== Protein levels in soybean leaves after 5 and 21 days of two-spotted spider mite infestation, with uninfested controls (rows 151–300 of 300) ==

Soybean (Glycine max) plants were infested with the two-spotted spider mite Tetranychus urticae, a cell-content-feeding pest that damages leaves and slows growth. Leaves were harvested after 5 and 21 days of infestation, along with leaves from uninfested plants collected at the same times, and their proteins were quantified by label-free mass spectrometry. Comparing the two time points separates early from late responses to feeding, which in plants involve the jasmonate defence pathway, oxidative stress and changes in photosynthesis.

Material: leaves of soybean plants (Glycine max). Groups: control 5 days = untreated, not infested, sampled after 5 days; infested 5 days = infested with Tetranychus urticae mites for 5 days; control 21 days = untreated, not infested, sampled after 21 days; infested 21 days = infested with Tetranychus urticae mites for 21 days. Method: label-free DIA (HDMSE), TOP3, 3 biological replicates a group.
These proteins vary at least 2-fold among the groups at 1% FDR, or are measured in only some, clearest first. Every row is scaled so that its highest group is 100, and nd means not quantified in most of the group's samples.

GLYMA_04G105500 (Lipoxygenase domain-containing protein): control 5 days = 27, infested 5 days = 31, control 21 days = 100, infested 21 days = 73; CAT5 (Catalase): control 5 days = 86, infested 5 days = 97, control 21 days = 100, infested 21 days = 37; GLYMA_11G124800 (Membrane-associated 30 kDa protein, chloroplastic): control 5 days = 40, infested 5 days = 22, control 21 days = 100, infested 21 days = 76; GLYMA_17G125700 (Chloroplast RNA binding protein): control 5 days = 72, infested 5 days = 67, control 21 days = 100, infested 21 days = 25; GLYMA_04G105900 (Lipoxygenase domain-containing protein): control 5 days = 100, infested 5 days = 22, control 21 days = 91, infested 21 days = 75; LOC100802449 (Uncharacterized protein): control 5 days = 36, infested 5 days = 24, control 21 days = 44, infested 21 days = 100; LOC100787580 (Beta-amylase): control 5 days = 63, infested 5 days = 100, control 21 days = 46, infested 21 days = 27; GLYMA_08G014200 (Tubulin beta chain): control 5 days = 22, infested 5 days = nd, control 21 days = 100, infested 21 days = nd; LOC100500068 (Histone H2A): control 5 days = 100, infested 5 days = 90, control 21 days = nd, infested 21 days = 25; GLYMA_18G057900 (NAD-dependent epimerase/dehydratase domain-containing protein): control 5 days = 48, infested 5 days = 100, control 21 days = 38, infested 21 days = 28; LOC102670317 (Aldo_ket_red domain-containing protein): control 5 days = 100, infested 5 days = 61, control 21 days = 31, infested 21 days = 75; GLYMA_16G150200 (Gp_dh_N domain-containing protein): control 5 days = nd, infested 5 days = 29, control 21 days = nd, infested 21 days = 100; TUFA (Elongation factor Tu, chloroplastic): control 5 days = 34, infested 5 days = 100, control 21 days = 76, infested 21 days = 34; GLYMA_11G105900 (CSD domain-containing protein): control 5 days = 38, infested 5 days = 35, control 21 days = 56, infested 21 days = 100; LOC100780891 (Ribulose bisphosphate carboxylase/oxygenase activase AAA helical domain-containing protein): control 5 days = 27, infested 5 days = nd, control 21 days = nd, infested 21 days = 100; LOC100805754 (Gamma-interferon-inducible lysosomal thiol reductase): control 5 days = 28, infested 5 days = 37, control 21 days = 24, infested 21 days = 100; GLYMA_08G124900 (PDZ domain-containing protein): control 5 days = 100, infested 5 days = 60, control 21 days = 85, infested 21 days = 29.
LOC100806482 (Glyceraldehyde-3-phosphate dehydrogenase): control 5 days = 99, infested 5 days = 100, control 21 days = 86, infested 21 days = 35; LOC100306707 (UBC core domain-containing protein): control 5 days = 35, infested 5 days = 38, control 21 days = 59, infested 21 days = 100; LOC100806458 (Non-reducing end alpha-L-arabinofuranosidase): control 5 days = 100, infested 5 days = 86, control 21 days = 31, infested 21 days = 63; LOC100792657 (Aldo_ket_red domain-containing protein): control 5 days = 28, infested 5 days = 30, control 21 days = 52, infested 21 days = 100; SIR (Sulfite reductase [ferredoxin], chloroplastic): control 5 days = 100, infested 5 days = 56, control 21 days = 25, infested 21 days = 32; accC-2 (Biotin carboxylase): control 5 days = 93, infested 5 days = 72, control 21 days = 100, infested 21 days = 34; GLYMA_07G115500 (Patatin): control 5 days = 27, infested 5 days = 27, control 21 days = 54, infested 21 days = 100; P42-1 (Putative NADH-dependent hydroxypyruvate reductase): control 5 days = 98, infested 5 days = 100, control 21 days = 72, infested 21 days = 37; LOC100797290 (F-ATPase gamma subunit): control 5 days = 96, infested 5 days = 100, control 21 days = 67, infested 21 days = 33; LOC100790481 (Proteasome subunit alpha type): control 5 days = 25, infested 5 days = nd, control 21 days = nd, infested 21 days = 100; DHAR2 (Glutathione transferase): control 5 days = nd, infested 5 days = 27, control 21 days = 34, infested 21 days = 100; GLYMA_14G009300 (Glucose-1-phosphate adenylyltransferase): control 5 days = 87, infested 5 days = 100, control 21 days = nd, infested 21 days = 30; LOC100806292 (RRM domain-containing protein): control 5 days = 27, infested 5 days = 30, control 21 days = 71, infested 21 days = 100; LOC100805016 (Uncharacterized protein): control 5 days = 34, infested 5 days = 37, control 21 days = 61, infested 21 days = 100; LOC100819714 (Glycine cleavage system P protein): control 5 days = 91, infested 5 days = 100, control 21 days = 52, infested 21 days = 33; LOC100305466 (Histone H3): control 5 days = 100, infested 5 days = 78, control 21 days = 32, infested 21 days = nd; GLYMA_07G014600 (Acid phosphatase): control 5 days = 100, infested 5 days = 39, control 21 days = 54, infested 21 days = 30.
LOC100805786 (Transketolase): control 5 days = 100, infested 5 days = 83, control 21 days = 77, infested 21 days = 36; GSTL5 (In2-1 protein): control 5 days = 37, infested 5 days = 43, control 21 days = 32, infested 21 days = 100; GLYMA_13G267900 (Uncharacterized protein): control 5 days = 100, infested 5 days = 66, control 21 days = 78, infested 21 days = 38; LOC100803742 (PAP_fibrillin domain-containing protein): control 5 days = 27, infested 5 days = 63, control 21 days = 61, infested 21 days = 100; GLYMA_15G105600 (Glutaredoxin-dependent peroxiredoxin): control 5 days = 37, infested 5 days = 31, control 21 days = 79, infested 21 days = 100; GSA1 (Glutamate-1-semialdehyde 2,1-aminomutase, chloroplastic): control 5 days = 81, infested 5 days = 100, control 21 days = 72, infested 21 days = 32; LOC100789705 (ATP synthase subunit beta): control 5 days = nd, infested 5 days = 72, control 21 days = 38, infested 21 days = 100; LOC100777528 (Glycine cleavage system P protein): control 5 days = 100, infested 5 days = 99, control 21 days = 65, infested 21 days = 35; LOC100812168 (CP12 domain-containing protein): control 5 days = 79, infested 5 days = 100, control 21 days = 56, infested 21 days = 29; GLYMA_10G161700 (Aldo_ket_red domain-containing protein): control 5 days = 33, infested 5 days = nd, control 21 days = nd, infested 21 days = 100; LOC100499717 (Profilin): control 5 days = 29, infested 5 days = 100, control 21 days = 68, infested 21 days = 97; LOC100305918 (PsbP domain-containing protein): control 5 days = nd, infested 5 days = nd, control 21 days = 32, infested 21 days = 100; atpF (ATP synthase subunit b, chloroplastic): control 5 days = 100, infested 5 days = 76, control 21 days = 70, infested 21 days = 33; LOC100803033 (20 kDa chaperonin, chloroplastic): control 5 days = 32, infested 5 days = 52, control 21 days = 58, infested 21 days = 100; LOC100787662 (Uncharacterized protein): control 5 days = 39, infested 5 days = 36, control 21 days = 66, infested 21 days = 100; GLYMA_03G230000 (Epimerase domain-containing protein): control 5 days = 74, infested 5 days = 100, control 21 days = 69, infested 21 days = 37; LOC100805720 (Transmembrane protein): control 5 days = 31, infested 5 days = 40, control 21 days = 66, infested 21 days = 100.
LOC100801521 (Thylakoid lumenal 17.4 kDa protein, chloroplastic): control 5 days = 37, infested 5 days = 35, control 21 days = 64, infested 21 days = 100; PAP25 (Purple acid phosphatase): control 5 days = 100, infested 5 days = 50, control 21 days = 79, infested 21 days = 36; LOC100170730 ((S)-2-hydroxy-acid oxidase): control 5 days = 100, infested 5 days = 76, control 21 days = 60, infested 21 days = 41; LOC100803649 (Aldo_ket_red domain-containing protein): control 5 days = 89, infested 5 days = 100, control 21 days = 56, infested 21 days = 38; RCA03 (ATPase_AAA_core domain-containing protein): control 5 days = 30, infested 5 days = 55, control 21 days = 100, infested 21 days = 52; LOC732565 (Alanine--glyoxylate transaminase): control 5 days = 91, infested 5 days = 100, control 21 days = 67, infested 21 days = 37; GS-2 (Glutamine synthetase): control 5 days = 62, infested 5 days = 100, control 21 days = 40, infested 21 days = 36; FBP (Fructose-1,6-bisphosphatase, chloroplastic): control 5 days = 84, infested 5 days = 100, control 21 days = 32, infested 21 days = 43; LOC100500096 (Glutaredoxin-dependent peroxiredoxin): control 5 days = 36, infested 5 days = 44, control 21 days = 79, infested 21 days = 100; LOC100780873 (Glutamine synthetase): control 5 days = 66, infested 5 days = 45, control 21 days = 100, infested 21 days = 37; LOC100784731 (Diaminopimelate epimerase): control 5 days = 32, infested 5 days = 90, control 21 days = 100, infested 21 days = 79; GLYMA_08G034300 (Malic enzyme): control 5 days = 84, infested 5 days = 100, control 21 days = 82, infested 21 days = 34; LOC100797948 (ATP synthase subunit beta): control 5 days = 100, infested 5 days = 59, control 21 days = 79, infested 21 days = 42; LOC100799793 (Malate dehydrogenase): control 5 days = 94, infested 5 days = 100, control 21 days = 54, infested 21 days = 42; LOC100802847 (Glyoxylate/succinic semialdehyde reductase 1): control 5 days = 35, infested 5 days = 43, control 21 days = 43, infested 21 days = 100; LOC100814810 (Fe2OG dioxygenase domain-containing protein): control 5 days = 39, infested 5 days = 42, control 21 days = nd, infested 21 days = 100; GSTF5 (Glutathione transferase): control 5 days = 33, infested 5 days = 49, control 21 days = 71, infested 21 days = 100.
apx2 (L-ascorbate peroxidase): control 5 days = 43, infested 5 days = 42, control 21 days = 38, infested 21 days = 100; LOC100799873 (D-fructose-1,6-bisphosphate 1-phosphohydrolase): control 5 days = 92, infested 5 days = 100, control 21 days = 71, infested 21 days = 37; LOC100799721 (Epimerase domain-containing protein): control 5 days = 68, infested 5 days = 76, control 21 days = 100, infested 21 days = 36; LOC100778390 (Peptidylprolyl isomerase): control 5 days = 87, infested 5 days = 100, control 21 days = 50, infested 21 days = 39; LOC100818219 (Malic enzyme): control 5 days = 100, infested 5 days = 40, control 21 days = 86, infested 21 days = 42; LOC100780531 (Tubulin alpha chain): control 5 days = 100, infested 5 days = 35, control 21 days = 71, infested 21 days = 58; LOC100796117 (Malic enzyme): control 5 days = 100, infested 5 days = 55, control 21 days = 50, infested 21 days = 39; GLYMA_07G115400 (Patatin): control 5 days = nd, infested 5 days = nd, control 21 days = 41, infested 21 days = 100; GLYMA_16G165200 (Chlorophyll a-b binding protein, chloroplastic): control 5 days = 100, infested 5 days = 75, control 21 days = 52, infested 21 days = 43; LOC100817195 (CN hydrolase domain-containing protein): control 5 days = 42, infested 5 days = 36, control 21 days = 77, infested 21 days = 100; GLYMA_03G190400 (Glutaredoxin-dependent peroxiredoxin): control 5 days = 62, infested 5 days = 72, control 21 days = 40, infested 21 days = 100; GLYMA_07G034800 (Lipoxygenase): control 5 days = 62, infested 5 days = 60, control 21 days = 45, infested 21 days = 100; LOC100527009 (ATP synthase subunit b', chloroplastic): control 5 days = 90, infested 5 days = 100, control 21 days = 81, infested 21 days = 37; GLYMA_19G098800 (Aldo_ket_red domain-containing protein): control 5 days = nd, infested 5 days = 100, control 21 days = 38, infested 21 days = nd; LOC100794095 (Glyceraldehyde-3-phosphate dehydrogenase): control 5 days = nd, infested 5 days = 41, control 21 days = 100, infested 21 days = 38; LOC100782977 ((S)-2-hydroxy-acid oxidase): control 5 days = 44, infested 5 days = 41, control 21 days = 100, infested 21 days = 91; LOC100817348 (Chlorophyll a-b binding protein, chloroplastic): control 5 days = 76, infested 5 days = 38, control 21 days = 100, infested 21 days = 38.
LOC100790623 (Aldo_ket_red domain-containing protein): control 5 days = 86, infested 5 days = 100, control 21 days = 98, infested 21 days = 42; GLYMA_01G127200 (Dirigent protein): control 5 days = nd, infested 5 days = nd, control 21 days = 38, infested 21 days = 100; LOC100791865 (Dipeptidylpeptidase IV N-terminal domain-containing protein): control 5 days = 56, infested 5 days = 44, control 21 days = 84, infested 21 days = 100; GLYMA_14G219300 (Tubulin beta chain): control 5 days = 100, infested 5 days = 84, control 21 days = 37, infested 21 days = 43; GLYMA_03G168700 (S-(hydroxymethyl)glutathione dehydrogenase): control 5 days = 93, infested 5 days = 100, control 21 days = 42, infested 21 days = 40; LOC100811317 (5-methyltetrahydropteroyltriglutamate--homocysteine S-methyltransferase): control 5 days = 96, infested 5 days = 100, control 21 days = 39, infested 21 days = 72; LOC100812478 (Peroxidase): control 5 days = 45, infested 5 days = 36, control 21 days = 68, infested 21 days = 100; LOC100784487 (Tubulin alpha chain): control 5 days = 100, infested 5 days = 77, control 21 days = 57, infested 21 days = 37; GLYMA_04G045000 (Adenine phosphoribosyltransferase): control 5 days = 64, infested 5 days = 36, control 21 days = 54, infested 21 days = 100; HSP70 (Heat shock 70 kDa protein): control 5 days = 100, infested 5 days = 76, control 21 days = 40, infested 21 days = 60; GLYMA_13G169500 (Peptidylprolyl isomerase): control 5 days = 40, infested 5 days = 63, control 21 days = 79, infested 21 days = 100; LOC100786122 (Sedoheptulose-1,7-bisphosphatase, chloroplastic): control 5 days = 42, infested 5 days = 100, control 21 days = 80, infested 21 days = 93; LOC100796475 (Glutamate decarboxylase): control 5 days = 100, infested 5 days = 43, control 21 days = 85, infested 21 days = 47; LOC100787173 (Aminotran_1_2 domain-containing protein): control 5 days = 100, infested 5 days = 98, control 21 days = 87, infested 21 days = 48; LOC100816880 (Lipoxygenase): control 5 days = 56, infested 5 days = 42, control 21 days = 44, infested 21 days = 100; GLYMA_15G107900 (F-ATPase gamma subunit): control 5 days = 86, infested 5 days = 100, control 21 days = 58, infested 21 days = 41; GLYMA_13G144800 (Adenosine kinase): control 5 days = 71, infested 5 days = 99, control 21 days = 100, infested 21 days = 42.
LOC100305601 (NAD(P)H dehydrogenase (quinone)): control 5 days = 55, infested 5 days = 40, control 21 days = 41, infested 21 days = 100; GLYMA_17G124500 (Tr-type G domain-containing protein): control 5 days = nd, infested 5 days = 100, control 21 days = nd, infested 21 days = 40; LOC100810451 (Glucose-1-phosphate adenylyltransferase): control 5 days = 100, infested 5 days = 90, control 21 days = 61, infested 21 days = 40; LOC100500325 (Bet_v_1 domain-containing protein): control 5 days = 55, infested 5 days = 38, control 21 days = 100, infested 21 days = 91; LOC100817154 (Uroporphyrinogen decarboxylase): control 5 days = 41, infested 5 days = nd, control 21 days = 100, infested 21 days = nd; LOC100778188 (Aminomethyltransferase): control 5 days = 100, infested 5 days = 92, control 21 days = 78, infested 21 days = 39; OAS-TL1 (Cysteine synthase): control 5 days = 44, infested 5 days = 51, control 21 days = 58, infested 21 days = 100; GLYMA_12G061600 (RuBisCO_large domain-containing protein): control 5 days = 100, infested 5 days = 95, control 21 days = 98, infested 21 days = 44; LOC100794560 (Ribosome-recycling factor, chloroplastic): control 5 days = 44, infested 5 days = nd, control 21 days = 67, infested 21 days = 100; GLYMA_02G156800 (Lectin_legB domain-containing protein): control 5 days = 100, infested 5 days = 87, control 21 days = 73, infested 21 days = 42; LOC100780764 (Epimerase domain-containing protein): control 5 days = 95, infested 5 days = 100, control 21 days = 56, infested 21 days = 41; CAB3 (Chlorophyll a-b binding protein, chloroplastic): control 5 days = 79, infested 5 days = 100, control 21 days = 40, infested 21 days = 99; LOC547605 (Ribulose bisphosphate carboxylase small subunit): control 5 days = 40, infested 5 days = 66, control 21 days = 100, infested 21 days = 53; LOC100793264 (Aconitate hydratase): control 5 days = 100, infested 5 days = nd, control 21 days = 41, infested 21 days = nd; CHLI (Magnesium-chelatase subunit ChlI, chloroplastic): control 5 days = 95, infested 5 days = 100, control 21 days = 77, infested 21 days = 43; GLYMA_04G193500 (Glyceraldehyde-3-phosphate dehydrogenase): control 5 days = 100, infested 5 days = 46, control 21 days = 66, infested 21 days = 42; LOC100819124 (Ribosomal protein): control 5 days = 94, infested 5 days = 100, control 21 days = 92, infested 21 days = 41.
GLYMA_12G232000 (ATP synthase subunit alpha): control 5 days = 82, infested 5 days = 100, control 21 days = 49, infested 21 days = 53; LOC100814141 (Cell division cycle protein 48 homolog): control 5 days = 95, infested 5 days = 100, control 21 days = 55, infested 21 days = 43; GLYMA_05G207100 (Glutathione peroxidase): control 5 days = 77, infested 5 days = 46, control 21 days = 94, infested 21 days = 100; LOC100305503 (Uncharacterized protein): control 5 days = 47, infested 5 days = 49, control 21 days = 60, infested 21 days = 100; GLYMA_10G067500 (Pyr_redox_2 domain-containing protein): control 5 days = 44, infested 5 days = 43, control 21 days = 71, infested 21 days = 100; GLYMA_06G150100 (Actin): control 5 days = nd, infested 5 days = 100, control 21 days = 42, infested 21 days = nd; GLYMA_03G060300 (Chlorophyll a-b binding protein, chloroplastic): control 5 days = 100, infested 5 days = 62, control 21 days = 59, infested 21 days = 43; GLYMA_17G226900 (Glycine dehydrogenase (aminomethyl-transferring)): control 5 days = nd, infested 5 days = 43, control 21 days = 100, infested 21 days = nd; Q39839 (Nucleoside diphosphate kinase 1): control 5 days = 46, infested 5 days = 59, control 21 days = 100, infested 21 days = 71; LOC100798113 (phosphoglycolate phosphatase): control 5 days = 83, infested 5 days = 99, control 21 days = 100, infested 21 days = 43; LOC100799703 (Aldo_ket_red domain-containing protein): control 5 days = 67, infested 5 days = 44, control 21 days = 100, infested 21 days = 78; GLYMA_06G094400 (14_3_3 domain-containing protein): control 5 days = 63, infested 5 days = 100, control 21 days = 67, infested 21 days = 44; LOC100809646 (Phosphopyruvate hydratase): control 5 days = 48, infested 5 days = 48, control 21 days = 100, infested 21 days = 61; LOC100776864 (NAD(P)-bd_dom domain-containing protein): control 5 days = 76, infested 5 days = 58, control 21 days = 47, infested 21 days = 100; LOC100777674 (RuBisCO large subunit-binding protein subunit beta, chloroplastic): control 5 days = 58, infested 5 days = 100, control 21 days = 49, infested 21 days = 60; GLYMA_02G289400 (Lipocln_cytosolic_FA-bd_dom domain-containing protein): control 5 days = 48, infested 5 days = 49, control 21 days = 71, infested 21 days = 100; LOC100812847 (Small ribosomal subunit protein bS1c): control 5 days = 61, infested 5 days = 100, control 21 days = 90, infested 21 days = 49.
GLYMA_05G152000 (Adenosylhomocysteinase): control 5 days = 100, infested 5 days = 71, control 21 days = 42, infested 21 days = nd; LOC100306416 (Histone H3): control 5 days = 78, infested 5 days = nd, control 21 days = 39, infested 21 days = 100; AOC4 (Allene-oxide cyclase): control 5 days = nd, infested 5 days = 52, control 21 days = nd, infested 21 days = 100; LOC100305887 (ADP-ribosylation factor): control 5 days = 100, infested 5 days = 31, control 21 days = nd, infested 21 days = nd; GLYMA_19G007700 (Carbonic anhydrase): control 5 days = 100, infested 5 days = 98, control 21 days = nd, infested 21 days = 64; AOC3 (Allene-oxide cyclase): control 5 days = 70, infested 5 days = nd, control 21 days = 100, infested 21 days = nd; LOC100778682 (TPM_phosphatase domain-containing protein): control 5 days = 76, infested 5 days = 100, control 21 days = nd, infested 21 days = nd; ALDH5F2 (Succinate-semialdehyde dehydrogenase): control 5 days = 61, infested 5 days = 88, control 21 days = 100, infested 21 days = nd; GLYMA_17G046500 (Thioredoxin-dependent peroxiredoxin): control 5 days = 75, infested 5 days = 68, control 21 days = nd, infested 21 days = 100; GLYMA_13G078600 (H(+)-transporting two-sector ATPase): control 5 days = 100, infested 5 days = 82, control 21 days = nd, infested 21 days = nd; LOC100777979 (Photosystem II repair protein PSB27-H1, chloroplastic): control 5 days = 84, infested 5 days = 84, control 21 days = nd, infested 21 days = 100; LOC100815664 (Alpha-amylase): control 5 days = nd, infested 5 days = nd, control 21 days = nd, infested 21 days = 100; LOC100783902 (Glyceraldehyde-3-phosphate dehydrogenase): control 5 days = 100, infested 5 days = nd, control 21 days = nd, infested 21 days = nd; LOC100806895 (PAP_fibrillin domain-containing protein): control 5 days = nd, infested 5 days = nd, control 21 days = nd, infested 21 days = 100.